Muscle glucose energy metabolites in CT26 tumor-bearing BALB/c mice given 5-FU with or without BST204

BALB/c mice carried subcutaneous CT26 colon carcinomas and were left untreated, or given the chemotherapy drug 5-fluorouracil (5-FU) intraperitoneally with or without oral BST204, a fermented ginseng extract tested against chemotherapy-related fatigue and cachexia; untreated mice without tumors served as reference. 5-FU blocks thymidylate synthase and is known to cause muscle wasting on top of tumor-driven cachexia. Skeletal muscle was collected on day 11 and analysed with a targeted panel of glycolytic, pentose phosphate, citric acid cycle and nucleotide metabolites.

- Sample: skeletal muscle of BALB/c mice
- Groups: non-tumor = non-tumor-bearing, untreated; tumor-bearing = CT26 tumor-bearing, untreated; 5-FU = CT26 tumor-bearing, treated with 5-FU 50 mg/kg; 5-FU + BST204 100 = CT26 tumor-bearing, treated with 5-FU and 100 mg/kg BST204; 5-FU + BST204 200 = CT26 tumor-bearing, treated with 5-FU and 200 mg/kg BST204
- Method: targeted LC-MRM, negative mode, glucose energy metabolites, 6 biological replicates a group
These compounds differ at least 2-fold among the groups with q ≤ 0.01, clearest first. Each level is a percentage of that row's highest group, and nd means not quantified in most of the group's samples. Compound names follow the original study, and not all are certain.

Phosphoenolpyruvic acid: non-tumor = 24, tumor-bearing = 100, 5-FU = 15, 5-FU + BST204 100 = 24, 5-FU + BST204 200 = 60; 3-Phosphoglyceric acid: non-tumor = 37, tumor-bearing = 100, 5-FU = 15, 5-FU + BST204 100 = 34, 5-FU + BST204 200 = 63; Succinic acid: non-tumor = 100, tumor-bearing = 58, 5-FU = 29, 5-FU + BST204 100 = 48, 5-FU + BST204 200 = 41; 6-Phosphogluconic acid: non-tumor = 97, tumor-bearing = 100, 5-FU = 38, 5-FU + BST204 100 = 72, 5-FU + BST204 200 = 79; ATP: non-tumor = 49, tumor-bearing = 100, 5-FU = 34, 5-FU + BST204 100 = 58, 5-FU + BST204 200 = 62; AMP: non-tumor = 100, tumor-bearing = 47, 5-FU = 73, 5-FU + BST204 100 = 48, 5-FU + BST204 200 = 47.

Phosphoenolpyruvate and 3-phosphoglycerate were highest in muscle of untreated tumor-bearing mice and lowest after 5-FU alone, with BST204 groups in between; ATP followed the same pattern. Succinate and AMP were highest in mice without tumors. Glycolytic intermediates and ATP are very sensitive to the time between death and freezing, which should be kept in mind.